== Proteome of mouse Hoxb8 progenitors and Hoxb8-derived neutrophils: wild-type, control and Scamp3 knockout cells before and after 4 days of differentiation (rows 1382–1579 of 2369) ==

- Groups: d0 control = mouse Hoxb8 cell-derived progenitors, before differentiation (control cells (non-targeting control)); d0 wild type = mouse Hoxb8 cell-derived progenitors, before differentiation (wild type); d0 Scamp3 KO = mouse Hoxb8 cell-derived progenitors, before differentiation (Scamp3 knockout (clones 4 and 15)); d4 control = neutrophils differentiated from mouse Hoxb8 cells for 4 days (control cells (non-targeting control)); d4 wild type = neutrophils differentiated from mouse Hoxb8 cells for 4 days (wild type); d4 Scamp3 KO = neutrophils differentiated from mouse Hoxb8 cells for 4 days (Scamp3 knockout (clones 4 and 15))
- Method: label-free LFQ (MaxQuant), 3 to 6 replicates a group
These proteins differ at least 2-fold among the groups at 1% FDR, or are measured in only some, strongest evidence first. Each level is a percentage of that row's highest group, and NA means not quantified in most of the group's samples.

gene,protein_id,name,d0 control,d0 wild type,d0 Scamp3 KO,d4 control,d4 wild type,d4 Scamp3 KO
Trappc6b,Q9D289,Trafficking protein particle complex subunit 6B,36,37,39,77,70,100
Btf3l4,Q9CQH7,Transcription factor BTF3 homolog 4,96,100,82,45,65,36
Ap1b1,O35643,AP-1 complex subunit beta-1,41,49,50,82,100,76
H4c1,P62806,Histone H4,30,36,39,100,64,61
Rps6ka5,Q8C050,Ribosomal protein S6 kinase alpha-5,58,39,43,100,51,92
Osbpl7,A2A716,Oxysterol-binding protein,30,40,34,81,87,100
Atp5f1a,Q03265,"ATP synthase F(1) complex subunit alpha, mitochondrial",44,47,49,81,69,100
Nup35,Q8R4R6,Nucleoporin NUP35,100,87,97,58,40,34
H1-0,P10922,Histone H1.0,27,44,31,86,100,98
Vti1b,O88384,Vesicle transport through interaction with t-SNAREs homolog 1B,54,32,42,100,65,66
Thyn1,Q91YJ3,Thymocyte nuclear protein 1,75,86,100,51,62,37
Bola2,Q8BGS2,BolA-like protein 2,92,93,100,47,81,38
Nampt,Q99KQ4,Nicotinamide phosphoribosyltransferase,48,41,39,90,100,64
Bin2,D3Z6Q9,Bridging integrator 2,43,42,48,89,100,77
Iqsec1,Q8R0S2,IQ motif and SEC7 domain-containing protein 1,56,33,33,79,84,100
Akap13,E9Q394,A-kinase anchor protein 13,38,49,39,84,83,100
Plgrkt,Q9D3P8,Plasminogen receptor (KT),NA,NA,20,NA,NA,100
Syncrip,Q7TMK9,Heterogeneous nuclear ribonucleoprotein Q,87,100,93,46,54,49
Vdac2,Q60930,Non-selective voltage-gated ion channel VDAC2,51,51,50,92,70,100
Tnfaip8,Q921Z5,Tumor necrosis factor alpha-induced protein 8,41,46,36,91,100,69
Kdm1a,Q6ZQ88,Lysine-specific histone demethylase 1A,93,100,84,47,54,38
Snrpd2,P62317,Small nuclear ribonucleoprotein Sm D2,83,100,97,45,67,43
Eif3b,Q8JZQ9,Eukaryotic translation initiation factor 3 subunit B,95,88,100,47,58,50
Slc22a4,Q9Z306,Solute carrier family 22 member 4,24,NA,NA,NA,50,100
Itgb1,P09055,Integrin beta-1,79,89,100,36,34,73
Lrrfip2,Q91WK0,Leucine-rich repeat flightless-interacting protein 2,36,38,39,78,100,80
Noa1,Q9JJG9,Nitric oxide-associated protein 1,58,100,62,34,27,33
Prps2,Q9CS42,Ribose-phosphate pyrophosphokinase 2,100,100,98,41,34,49
Rpl28,P41105,Large ribosomal subunit protein eL28,94,96,100,59,41,45
Exoc6,Q8R313,Exocyst complex component 6,41,45,51,76,95,100
Tmem40,Q4FJU9,Transmembrane protein 40,28,28,29,53,60,100
Dus3l,Q91XI1,tRNA-dihydrouridine(47) synthase [NAD(P)(+)]-like,100,75,68,49,33,61
Idi1,P58044,Isopentenyl-diphosphate Delta-isomerase 1,100,96,84,51,36,40
Actn4,P57780,Alpha-actinin-4,38,42,37,83,100,67
Hnrnpll,Q921F4,Heterogeneous nuclear ribonucleoprotein L-like,61,48,51,100,84,96
Eif4e,P63073,Eukaryotic translation initiation factor 4E,100,98,100,46,60,42
Sirpb1b,Q3U390,Tyrosine-protein phosphatase non-receptor type substrate 1,NA,NA,NA,32,82,100
Hacd2,Q9D3B1,Very-long-chain (3R)-3-hydroxyacyl-CoA dehydratase 2,27,28,22,66,72,100
Timm9,Q9WV98,Mitochondrial import inner membrane translocase subunit Tim9,100,98,87,28,41,NA
Asb6,Q91ZU1,Ankyrin repeat and SOCS box protein 6,97,85,100,39,33,49
Eif3i,Q9QZD9,Eukaryotic translation initiation factor 3 subunit I,91,92,100,55,57,48
Mrpl13,Q9D1P0,Large ribosomal subunit protein uL13m,100,91,85,46,39,63
Scarb1,Q61009,Scavenger receptor class B member 1,41,39,37,100,82,94
Khsrp,Q3U0V1,Far upstream element-binding protein 2,100,77,78,59,57,41
Pbdc1,Q9D0B6,Protein PBDC1,100,93,89,46,48,55
Mrpl48,Q8JZS9,Large ribosomal subunit protein mL48,72,100,77,46,28,86
Hscb,Q8K3A0,Iron-sulfur cluster co-chaperone protein HscB,84,92,100,37,47,64
Dlst,Q9D2G2,"Dihydrolipoyllysine-residue succinyltransferase component of 2-oxoglutarate dehydrogenase complex, mitochondrial",55,47,44,100,68,88
Fut8,Q9WTS2,"Alpha-(1,6)-fucosyltransferase",100,74,36,55,30,35
Cd33,Q63994,Myeloid cell surface antigen CD33,42,31,40,100,98,97
Arl6ip5,Q8R5J9,PRA1 family protein 3,61,43,48,97,66,100
Stt3b,Q3TDQ1,Dolichyl-diphosphooligosaccharide--protein glycosyltransferase subunit STT3B,44,41,43,95,63,100
Mthfs,Q9D110,5-formyltetrahydrofolate cyclo-ligase,31,32,29,54,100,66
Eif2a,Q8BJW6,Eukaryotic translation initiation factor 2A,100,90,93,47,58,42
RTRAF,Q9CQE8,"RNA transcription, translation and transport factor protein",100,95,88,48,66,42
Pfkl,P12382,"ATP-dependent 6-phosphofructokinase, liver type",38,48,44,85,100,82
Nin,Q61043,Ninein,65,40,50,74,74,100
Rpl3,P27659,Large ribosomal subunit protein uL3,97,86,100,61,44,61
Fermt3,Q8K1B8,Fermitin family homolog 3,41,53,48,100,78,77
Arid1a,A2BH40,AT-rich interactive domain-containing protein 1A,91,100,94,53,58,48
Rock2,P70336,Rho-associated protein kinase 2,43,45,37,100,93,65
Ifi47,Q61635,GTP-binding protein,30,100,74,38,81,54
Fli1,P26323,Friend leukemia integration 1 transcription factor,54,55,48,96,93,100
Mcm7,Q61881,DNA replication licensing factor MCM7,100,92,95,70,39,68
Hsp90aa1,P07901,Heat shock protein HSP 90-alpha,100,83,94,48,62,44
Sipa1l1,Q8C0T5,Signal-induced proliferation-associated 1-like protein 1,100,47,37,46,NA,26
Virma,A2AIV2,Protein virilizer homolog,88,76,100,45,38,36
Arglu1,Q3UL36,Arginine and glutamate-rich protein 1,77,100,86,42,75,37
Msh2,P43247,DNA mismatch repair protein Msh2,100,73,77,77,38,59
Wbp11,Q923D5,WW domain-binding protein 11,99,93,100,49,63,37
Ptcd3,Q14C51,Small ribosomal subunit protein mS39,92,100,97,46,35,59
Srsf11,Q3UIX4,Serine and arginine-rich splicing factor 11,100,94,90,49,57,49
Magt1,Q9CQY5,Dolichyl-diphosphooligosaccharide--protein glycosyltransferase subunit MAGT1,39,41,47,84,52,100
Rbms1,Q91W59,"RNA-binding motif, single-stranded-interacting protein 1",29,24,29,67,100,53
Ubap2l,Q80X50,Ubiquitin-associated protein 2-like,95,91,100,55,47,45
Ppp1r10,Q80W00,Serine/threonine-protein phosphatase 1 regulatory subunit 10,100,87,83,44,57,40
Rbpj,P31266,Recombining binding protein suppressor of hairless,51,100,53,27,33,21
Yars2,Q8BYL4,"Tyrosine--tRNA ligase, mitochondrial",81,98,100,46,28,37
Mical1,Q8VDP3,[F-actin]-monooxygenase MICAL1,48,55,51,96,85,100
Gar1,Q9CY66,H/ACA ribonucleoprotein complex subunit 1,90,100,83,43,59,45
Utp6,Q8VCY6,U3 small nucleolar RNA-associated protein 6 homolog,75,79,100,30,29,48
Eml3,Q8VC03,Echinoderm microtubule-associated protein-like 3,41,53,48,85,100,59
Cars1,Q9ER72,"Cysteine--tRNA ligase, cytoplasmic",82,100,100,51,64,43
Kdelr2/Kdelr1,Q9CQM2,ER lumen protein-retaining receptor 2,16,17,17,NA,NA,100
Eif5b,Q05D44,Eukaryotic translation initiation factor 5B,100,81,78,59,53,42
Pdcd6,P12815,Programmed cell death protein 6,45,51,49,100,85,98
Pbk,Q9JJ78,Lymphokine-activated killer T-cell-originated protein kinase,69,76,100,35,35,35
Man2a2,Q8BRK9,Alpha-mannosidase 2x,30,35,36,NA,77,100
Znfx1,Q8R151,NFX1-type zinc finger-containing protein 1,42,39,43,NA,67,100
Rer1,Q9CQU3,Protein RER1,43,43,38,72,71,100
Bmp2k,Q91Z96,BMP-2-inducible protein kinase,38,50,44,84,92,100
Zfyve1,Q810J8,Zinc finger FYVE domain-containing protein 1,28,NA,NA,100,NA,98
Trappc3,O55013,Trafficking protein particle complex subunit 3,47,50,52,96,100,96
Sec22b,O08547,Vesicle-trafficking protein SEC22b,48,47,50,100,87,87
Dlgap4,B1AZP2,Disks large-associated protein 4,41,45,42,76,100,76
Shmt2,Q9CZN7,"Serine hydroxymethyltransferase, mitochondrial",77,88,100,58,38,69
Srp9,P49962,Signal recognition particle 9 kDa protein,100,97,70,38,56,35
Spns1,Q8R0G7,Protein spinster homolog 1,43,24,36,94,50,100
Atp6v1f,Q9D1K2,V-type proton ATPase subunit F,54,56,46,88,97,100
Mthfd2,P18155,"Bifunctional methylenetetrahydrofolate dehydrogenase/cyclohydrolase, mitochondrial",51,100,99,33,45,67
Ube2g1,P62254,Ubiquitin-conjugating enzyme E2 G1,100,89,83,58,36,34
Prpf39,Q8K2Z2,Pre-mRNA-processing factor 39,100,41,46,33,NA,30
Ap1g1,P22892,AP-1 complex subunit gamma-1,40,58,51,100,100,79
Trip11,E9Q512,Thyroid hormone receptor interactor 11,50,38,50,70,64,100
Cxcr4,P70658,C-X-C chemokine receptor type 4,26,NA,20,100,42,39
Prkag1,O54950,5'-AMP-activated protein kinase subunit gamma-1,37,43,37,100,68,85
Cdc16,Q8R349,Cell division cycle protein 16 homolog,73,100,83,31,37,44
Cyb5a,P56395,Cytochrome b5,54,43,42,88,93,100
Stmn1,P54227,Stathmin,100,79,100,46,52,30
Rpn2,Q9DBG6,Dolichyl-diphosphooligosaccharide--protein glycosyltransferase subunit 2,39,39,45,100,56,87
Bcas2,Q9D287,Pre-mRNA-splicing factor SPF27,99,97,100,54,59,43
Pabpc1,P29341,Polyadenylate-binding protein 1,90,86,100,56,54,48
Eif3l,Q8QZY1,Eukaryotic translation initiation factor 3 subunit L,93,90,100,54,60,46
Tmed2,Q9R0Q3,Transmembrane emp24 domain-containing protein 2,36,40,43,100,63,87
Rdx,P26043,Radixin,100,97,51,79,91,36
Wdfy1,E9Q4P1,WD repeat and FYVE domain-containing protein 1,64,55,43,100,94,88
Lgals1,P16045,Galectin-1,67,100,55,38,62,36
Bsg,P18572,Basigin,100,86,73,45,26,52
Diaph1,O08808,Protein diaphanous homolog 1,43,55,45,86,100,76
Stip1,Q60864,Stress-induced-phosphoprotein 1,90,93,100,49,60,44
Coro2a,Q8C0P5,Coronin-2A,43,100,72,31,33,32
Hspa4,Q61316,Heat shock 70 kDa protein 4,95,100,100,58,69,47
Ndufb9,Q9CQJ8,NADH dehydrogenase [ubiquinone] 1 beta subcomplex subunit 9,100,74,88,49,37,48
Mrps16,Q9CPX7,Small ribosomal subunit protein bS16m,100,82,95,55,29,66
Kyat3,Q71RI9,Kynurenine--oxoglutarate transaminase 3,100,56,84,38,32,42
P10404,P10404,MLV-related proviral Env polyprotein,80,76,100,47,43,54
Naglu,O88325,Alpha-N-acetylglucosaminidase,33,49,49,64,100,67
Nek9,Q8K1R7,Serine/threonine-protein kinase Nek9,55,48,47,93,100,91
Rin3,P59729,Ras and Rab interactor 3,57,36,43,100,69,70
Srgap2,Q91Z67,SLIT-ROBO Rho GTPase-activating protein 2,63,42,44,93,100,89
Snw1,Q9CSN1,SNW domain-containing protein 1,100,91,82,51,52,41
Spcs2,Q9CYN2,Signal peptidase complex subunit 2,48,42,52,94,49,100
Eif4b,Q8BGD9,Eukaryotic translation initiation factor 4B,100,96,89,54,58,40
Ppp1r18,Q8BQ30,Phostensin,55,43,40,100,77,61
Prkar2a,P12367,cAMP-dependent protein kinase type II-alpha regulatory subunit,39,45,43,100,67,95
Chmp2a,Q9DB34,Charged multivesicular body protein 2a,43,34,48,100,71,99
Elp1,Q7TT37,Elongator complex protein 1,96,90,100,51,40,62
Naa20,P61600,N-alpha-acetyltransferase 20,69,100,97,39,46,32
Ikbkg,O88522,NF-kappa-B essential modulator,48,46,50,92,83,100
Vac14,Q80WQ2,Protein VAC14 homolog,49,49,53,78,100,95
Gtf2e1,Q9D0D5,General transcription factor IIE subunit 1,100,77,87,28,36,31
Arhgap27,A2AB59,Rho GTPase-activating protein 27,NA,39,37,89,100,63
Ppp2r5c,Q60996,Serine/threonine-protein phosphatase 2A 56 kDa regulatory subunit gamma isoform,100,85,78,64,53,27
Mrpl16,Q99N93,Large ribosomal subunit protein uL16m,100,79,92,33,47,43
Cyb5r3,Q9DCN2,NADH-cytochrome b5 reductase 3,52,59,45,81,83,100
Rwdd1,Q9CQK7,RWD domain-containing protein 1,88,91,100,44,50,63
Slc35b2,Q91ZN5,Adenosine 3'-phospho 5'-phosphosulfate transporter 1,66,34,31,100,46,81
Abcb10,Q9JI39,"ATP-binding cassette sub-family B member 10, mitochondrial",38,33,29,100,51,85
Ndufaf7,Q9CWG8,"Protein arginine methyltransferase NDUFAF7, mitochondrial",100,62,57,34,43,44
Acly,Q91V92,ATP-citrate synthase,96,100,94,79,76,50
Cmas,Q99KK2,N-acylneuraminate cytidylyltransferase,NA,36,38,75,100,88
Pfdn5,Q9WU28,Prefoldin subunit 5,100,95,93,62,67,41
Scamp2,Q9ERN0,Secretory carrier-associated membrane protein 2,47,55,44,82,89,100
Mki67,E9PVX6,Proliferation marker protein Ki-67,75,85,100,45,58,60
Ubfd1,Q78JW9,Ubiquitin domain-containing protein UBFD1,95,100,98,46,61,42
Tln1,P26039,Talin-1,44,54,50,90,100,74
Cisd1,Q91WS0,CDGSH iron-sulfur domain-containing protein 1,100,79,97,34,53,94
Pcmt1,P23506,Protein-L-isoaspartate(D-aspartate) O-methyltransferase,38,48,42,73,100,59
Fyb1,O35601,FYN-binding protein 1,23,41,24,90,100,76
Gnl1,P36916,Guanine nucleotide-binding protein-like 1,100,66,71,55,44,45
Eif3f,Q9DCH4,Eukaryotic translation initiation factor 3 subunit F,76,85,100,57,50,47
Mvd,Q99JF5,Diphosphomevalonate decarboxylase,51,40,41,100,99,72
Ndufc2,Q9CQ54,NADH dehydrogenase [ubiquinone] 1 subunit C2,100,76,87,53,25,69
Pde2a,Q922S4,"cGMP-dependent 3',5'-cyclic phosphodiesterase",44,39,40,100,79,67
Wdr26,Q8C6G8,WD repeat-containing protein 26,50,39,41,100,52,61
Vdac3,Q60931,Non-selective voltage-gated ion channel VDAC3,46,44,47,83,55,100
Pih1d1,Q9CQJ2,PIH1 domain-containing protein 1,91,100,86,42,34,37
Setd1a,E9PYH6,Histone-lysine N-methyltransferase SETD1A,86,100,73,NA,37,38
Rad23b,P54728,UV excision repair protein RAD23 homolog B,94,97,100,55,61,48
Oxr1,Q4KMM3,Oxidation resistance protein 1,40,40,35,63,100,60
Notch2,O35516,Neurogenic locus notch homolog protein 2,43,38,50,100,81,98
Rbm28,Q8CGC6,RNA-binding protein 28,97,80,100,28,NA,34
Sh3bgrl3,Q91VW3,SH3 domain-binding glutamic acid-rich-like protein 3,32,39,35,83,100,55
Sash3,Q8K352,SAM and SH3 domain-containing protein 3,39,40,40,87,100,63
Xpot,Q9CRT8,Exportin-T,85,100,100,44,43,40
Sbno1,Q689Z5,Protein strawberry notch homolog 1,98,100,98,34,36,40
Gak,Q99KY4,Cyclin-G-associated kinase,50,53,50,82,96,100
Dglucy,Q8BH86,"D-glutamate cyclase, mitochondrial",58,53,49,100,77,100
Uqcc1,Q9CWU6,Ubiquinol-cytochrome c reductase complex assembly factor 1,81,83,100,50,30,59
Cstf1,Q99LC2,Cleavage stimulation factor subunit 1,90,86,100,52,48,49
Dnmt3a,O88508,DNA (cytosine-5)-methyltransferase 3A,100,81,94,44,28,58
Ttc9c,Q810A3,Tetratricopeptide repeat protein 9C,100,72,66,35,46,36
Ctr9,Q62018,RNA polymerase-associated protein CTR9 homolog,96,67,100,41,33,43
Api5,O35841,Apoptosis inhibitor 5,97,100,97,46,52,39
Trappc12,Q8K2L8,Trafficking protein particle complex subunit 12,54,50,52,82,84,100
Pdpk1,Q9Z2A0,3-phosphoinositide-dependent protein kinase 1,44,47,49,86,88,100
Renbp,P82343,N-acylglucosamine 2-epimerase,43,52,31,79,100,66
Rps6ka3,P18654,Ribosomal protein S6 kinase alpha-3,57,42,47,98,57,100
Fgfr1op2,Q9CRA9,FGFR1 oncogene partner 2 homolog,51,41,39,100,85,73
Mavs,Q8VCF0,Mitochondrial antiviral-signaling protein,70,100,93,NA,52,38
Rpl38,Q9JJI8,Large ribosomal subunit protein eL38,100,85,82,35,37,43
Dhx38,Q80X98,Pre-mRNA-splicing factor ATP-dependent RNA helicase PRP16,48,51,50,90,74,100
Pfas,Q5SUR0,Phosphoribosylformylglycinamidine synthase,85,100,95,49,59,41
Nedd4l,Q8CFI0,E3 ubiquitin-protein ligase NEDD4-like,72,98,100,59,28,59
Fam162a,Q9D6U8,Protein FAM162A,44,32,48,56,64,100
Yars1,Q91WQ3,"Tyrosine--tRNA ligase, cytoplasmic",81,100,90,46,58,44
Sumo1,P63166,Small ubiquitin-related modifier 1,100,85,65,63,60,37
Cbfa2t3,O54972,Protein CBFA2T3,56,100,67,NA,29,31